Proteome of single aged Caenorhabditis elegans hermaphrodites grouped by mobility class

Aged sibling hermaphrodites of an isogenic C. elegans population were sorted into three classes (A, B and C) by how well they move. Class C worms are treated as fast-aging individuals. Each worm was lysed whole and its proteins were measured by label-free mass spectrometry. This allows comparison of genetically identical animals that have aged at different rates.

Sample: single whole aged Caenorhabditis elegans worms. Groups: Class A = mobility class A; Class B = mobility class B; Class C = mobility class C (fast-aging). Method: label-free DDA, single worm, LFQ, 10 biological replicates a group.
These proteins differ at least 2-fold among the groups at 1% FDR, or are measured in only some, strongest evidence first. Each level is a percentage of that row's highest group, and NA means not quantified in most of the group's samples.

npa-1 (Nematode Polyprotein Allergen related): Class A = 100, Class B = 82, Class C = 3; CELE_E04F6.9 (Periplasmic protein): Class A = 84, Class B = 100, Class C = 5; CELE_F40F8.5 (Expressed conserved protein): Class A = 88, Class B = 100, Class C = 7; ule-4 (UPF0375 protein ule-4): Class A = 100, Class B = 100, Class C = 11; CELE_Y71H2B.4 (Lipoprotein): Class A = 91, Class B = 100, Class C = 7; C18D11.6 (Glycine rich superfamily member): Class A = 9, Class B = 14, Class C = 100; CELE_T28A11.2 (DUF19 domain-containing protein): Class A = 100, Class B = 95, Class C = 9; osm-11 (Notch ligand osm-11): Class A = 10, Class B = 10, Class C = 100; CELE_E04F6.8 (Cuticle protein): Class A = 100, Class B = 93, Class C = 17; far-2 (Fatty-acid and retinol-binding protein 2): Class A = 100, Class B = 71, Class C = 6; ttr-25 (TransThyretin-Related family domain): Class A = 100, Class B = 88, Class C = 13; ttr-36 (TransThyretin-Related family domain): Class A = 80, Class B = 100, Class C = 8; far-1 (Fatty-acid and retinol-binding protein 1): Class A = 100, Class B = 85, Class C = 10; ttr-24 (TransThyretin-Related family domain): Class A = 100, Class B = 92, Class C = 16; CELE_D1086.1 (DUF19 domain-containing protein): Class A = 92, Class B = 100, Class C = 17; lbp-3 (Fatty acid-binding protein homolog 3): Class A = 95, Class B = 100, Class C = 14; CELE_ZK856.7 (Secreted protein): Class A = 97, Class B = 100, Class C = 22; ttr-44 (TransThyretin-Related family domain): Class A = 85, Class B = 100, Class C = 14; ttr-5 (Transthyretin-like protein 5): Class A = 93, Class B = 100, Class C = 22; pqn-24 (Prion-like-(Q/N-rich)-domain-bearing protein): Class A = 82, Class B = 100, Class C = 19; lbp-2 (Fatty acid-binding protein homolog 2): Class A = 100, Class B = 88, Class C = 16; ttr-47 (TransThyretin-Related family domain): Class A = 91, Class B = 100, Class C = 18; cpi-1 (Cystatin cpi-1): Class A = 100, Class B = 91, Class C = 26; nrf-5 (Nose resistant to fluoxetine protein 5): Class A = 98, Class B = 100, Class C = 24; F08B12.4 (Uncharacterized protein F08B12.4): Class A = 91, Class B = 100, Class C = 25.
lec-5 (Galectin): Class A = 100, Class B = 98, Class C = 25; CELE_K02F3.9 (DUF148 domain-containing protein): Class A = 100, Class B = 95, Class C = 25; CELE_F48E3.4 (Peptidase S1 domain-containing protein): Class A = 100, Class B = 97, Class C = 25; trip-4 (ASC-1): Class A = 65, Class B = 100, Class C = 22; tag-225 (Putative metalloproteinase inhibitor tag-225): Class A = 96, Class B = 100, Class C = 30; strl-1 (Steroidogenic acute regulatory-like protein 1): Class A = 100, Class B = 84, Class C = 24; ddo-3 (D-aspartate oxidase 3): Class A = 100, Class B = 89, Class C = 25; srp-1 (SERPIN domain-containing protein): Class A = 100, Class B = 96, Class C = 24; far-6 (Fatty Acid/Retinol binding protein): Class A = 100, Class B = 90, Class C = 23; cht-3 (Chitinase-like protein C25A8.4): Class A = 100, Class B = 88, Class C = 25; spp-2 (Saposin B-type domain-containing protein): Class A = 100, Class B = 67, Class C = 16; CELE_Y41C4A.32 (WD_REPEATS_REGION domain-containing protein): Class A = 86, Class B = 100, Class C = 23; ttr-51 (TransThyretin-Related family domain): Class A = 97, Class B = 100, Class C = 34; CELE_D1086.10 (Salivary glue protein Sgs-3-like): Class A = 96, Class B = 100, Class C = 30; haly-1 (Histidine ammonia-lyase): Class A = 37, Class B = 32, Class C = 100; ttr-48 (TransThyretin-Related family domain): Class A = 100, Class B = 97, Class C = 28; perm-4 (PERMeable eggshell): Class A = 75, Class B = 100, Class C = 35; cpi-2 (Cystatin cpi-2): Class A = 91, Class B = 100, Class C = 41; B0403.3 (Uncharacterized protein B0403.3): Class A = 100, Class B = 96, Class C = 30; C25E10.8 (TIL domain-containing protein): Class A = 73, Class B = 100, Class C = 33; C42D4.1 (DUF148 domain-containing protein): Class A = 98, Class B = 100, Class C = 31; clik-2 (Calponin-like protein clik-2): Class A = 73, Class B = 34, Class C = 100; C39D10.7 (Chitin-binding type-2 domain-containing protein): Class A = 100, Class B = 88, Class C = 31; cpz-1 (Cathepsin Z-1): Class A = 100, Class B = 84, Class C = 32; acs-11 (Fatty Acid CoA Synthetase family): Class A = 37, Class B = 46, Class C = 100.
CELE_ZK105.1 (DUF19 domain-containing protein): Class A = 94, Class B = 100, Class C = 35; spon-1 (F-spondin): Class A = 100, Class B = 78, Class C = 34; ttr-6 (TransThyretin-Related family domain): Class A = 100, Class B = 98, Class C = 38; clec-146 (C-type lectin domain-containing protein): Class A = 33, Class B = 42, Class C = 100; ttr-41 (TransThyretin-Related family domain): Class A = 77, Class B = 100, Class C = 34; srp-7 (SERPIN domain-containing protein): Class A = 100, Class B = 93, Class C = 39; vit-4 (Vitellogenin-4): Class A = 95, Class B = 100, Class C = 22; vit-1 (Vitellogenin-1): Class A = 100, Class B = 100, Class C = 23; ttr-45 (TransThyretin-Related family domain): Class A = 100, Class B = 94, Class C = 39; CELE_D1086.11 (DUF19 domain-containing protein): Class A = 93, Class B = 100, Class C = 40; ttr-35 (TransThyretin-Related family domain): Class A = 97, Class B = 100, Class C = 31; CELE_D1086.6 (DUF19 domain-containing protein): Class A = 91, Class B = 100, Class C = 43; ccg-1 (Conserved Cysteine/Glycine domain protein): Class A = 98, Class B = 100, Class C = 44; tep-1 (TEP (ThiolEster containing Protein)): Class A = 100, Class B = 89, Class C = 40; vit-5 (Vitellogenin-5): Class A = 100, Class B = 91, Class C = 28; B0513.4 (Transposase): Class A = 93, Class B = 100, Class C = 32; CELE_Y50D4B.4 (PAW domain-containing protein): Class A = 100, Class B = 89, Class C = 35; asp-1 (Aspartic protease 1): Class A = 12, Class B = 21, Class C = 100; vit-2 (Vitellogenin-2): Class A = 100, Class B = 92, Class C = 32; hacl-1 (2-HydroxyAcyl-CoA Lyase 1): Class A = 41, Class B = 41, Class C = 100; CELE_K11D12.13 (BPTI/Kunitz inhibitor domain-containing protein): Class A = 100, Class B = 69, Class C = 36; tbh-1 (Tyramine beta-hydroxylase): Class A = 100, Class B = 86, Class C = 36; lgmn-1 (Legumain): Class A = 100, Class B = 97, Class C = 40; rla-2 (60S acidic ribosomal protein P2): Class A = 32, Class B = 25, Class C = 100; vit-6 (Vitellogenin-6): Class A = 100, Class B = 96, Class C = 33.
ZC412.3 (Uncharacterized protein ZC412.3): Class A = 91, Class B = 100, Class C = 47; lmp-1 (LAMP family protein lmp-1): Class A = 47, Class B = 43, Class C = 100; dod-23 (Downstream Of DAF-16 (Regulated by DAF-16)): Class A = 71, Class B = 100, Class C = 18; hex-1 (Beta-hexosaminidase A): Class A = 100, Class B = 97, Class C = 45; ttr-16 (Transthyretin-like protein 16): Class A = 100, Class B = 78, Class C = 35; lys-8 (LYSozyme): Class A = 24, Class B = 25, Class C = 100; endu-1 (Endoribonuclease endu-1): Class A = 100, Class B = 84, Class C = 47; plin-1 (Perilipin-1 homolog): Class A = 46, Class B = 51, Class C = 100; CELE_D1086.3 (DUF19 domain-containing protein): Class A = 92, Class B = 100, Class C = 36; perm-2 (PERMeable eggshell): Class A = 100, Class B = 80, Class C = 40; C27B7.9 (INSulin related): Class A = 40, Class B = 38, Class C = 100; vit-3 (Vitellogenin-3): Class A = 100, Class B = 92, Class C = 32; dhs-9 (DeHydrogenases, Short chain): Class A = 44, Class B = 39, Class C = 100; CELE_F25E2.2 (Abnormal cell migration protein 18-like fibronectin type I domain-containing protein): Class A = 94, Class B = 100, Class C = 42; him-4 (EGF-like domain-containing protein): Class A = 100, Class B = 96, Class C = 47; clec-63 (C-type LECtin): Class A = 28, Class B = 34, Class C = 100; pvf-1 (PDGF_2 domain-containing protein): Class A = 90, Class B = 100, Class C = 42; clec-1 (C-type lectin domain-containing protein): Class A = 55, Class B = 37, Class C = 100; scav-3 (SCAVenger receptor (CD36 family) related): Class A = 44, Class B = 38, Class C = 100; bicd-1 (Protein bicaudal D homolog): Class A = 100, Class B = 80, Class C = 41; F10D7.3 (Uncharacterized monothiol glutaredoxin F10D7.3): Class A = 41, Class B = 36, Class C = 100; far-3 (Fatty Acid/Retinol binding protein): Class A = 100, Class B = 66, Class C = 34; baf-1 (Barrier-to-autointegration factor 1): Class A = 39, Class B = 38, Class C = 100; CELE_F47G3.4 (TIL domain-containing protein): Class A = 100, Class B = 72, Class C = 40; vha-2 (V-type proton ATPase 16 kDa proteolipid subunit c 3): Class A = 70, Class B = 41, Class C = 100.
CELE_VC5.2 (Laminin EGF-like domain-containing protein): Class A = 100, Class B = 93, Class C = 50; hsp-16.1/hsp-16.2 (Heat shock protein Hsp-16.1/Hsp-16.11): Class A = 40, Class B = 38, Class C = 100; dct-16 (DAF-16/FOXO Controlled, germline Tumor affecting): Class A = 100, Class B = 79, Class C = 49; pho-14 (Intestinal acid PHOsphatase): Class A = 99, Class B = 100, Class C = 44; skpo-1 (Peroxidase skpo-1): Class A = 100, Class B = 96, Class C = 48; cnc-6 (CaeNaCin (Caenorhabditis bacteriocin)): Class A = 50, Class B = 45, Class C = 100; syd-2 (Liprin-alpha): Class A = 100, Class B = 90, Class C = 44; C29G2.6 (Uncharacterized protein C29G2.6): Class A = 54, Class B = 48, Class C = 100; ant-1.2 (ADP/ATP translocase): Class A = 100, Class B = 68, Class C = 46; CELE_Y47G6A.33 (C6 domain-containing protein): Class A = 76, Class B = 100, Class C = 41; inx-13 (Innexin): Class A = 45, Class B = 55, Class C = 100; CELE_T28F4.5 (Mammalian cell Death Associated Protein related): Class A = 45, Class B = 46, Class C = 100; mec-12 (Tubulin alpha-3 chain): Class A = 40, Class B = 49, Class C = 100; rab-5 (RAB family): Class A = 76, Class B = 49, Class C = 100; timp-1 (NTR domain-containing protein): Class A = 100, Class B = 83, Class C = 46; spp-9 (Saposin B-type domain-containing protein): Class A = 100, Class B = 56, Class C = 41; gstk-1 (Glutathione S-transferase kappa 1): Class A = NA, Class B = 42, Class C = 100; cyn-7 (Peptidyl-prolyl cis-trans isomerase 7): Class A = 65, Class B = 45, Class C = 100; ssp-9 (Sperm-specific class P protein 9/11): Class A = 100, Class B = 40, Class C = 80; ctf-4 (Mcl1_mid domain-containing protein): Class A = NA, Class B = 100, Class C = 50; dhs-3 (Protein dhs-3): Class A = 67, Class B = 49, Class C = 100; CELE_F28B4.3 (C-type LECtin): Class A = 52, Class B = 49, Class C = 100; sysm-1 (SYstemic Stress signaling Mediator): Class A = 100, Class B = 97, Class C = 46; C01B10.6 (EGF-like domain-containing protein): Class A = 48, Class B = 100, Class C = 62; bgal-1 (Beta-galactosidase): Class A = 100, Class B = 50, Class C = 49.

Class C worms carry far less of many secreted and extracellular proteins than Classes A and B. These include the nematode polyprotein allergen NPA-1, the fatty acid/retinol-binding proteins FAR-1 and FAR-2, the lipid-binding proteins LBP-2 and LBP-3, numerous transthyretin-related proteins and vitellogenin VIT-4. A smaller set is higher in Class C, including the Notch ligand OSM-11, the glycine-rich protein C18D11.6, the 2-hydroxyacyl-CoA lyase HACL-1 and perilipin PLIN-1.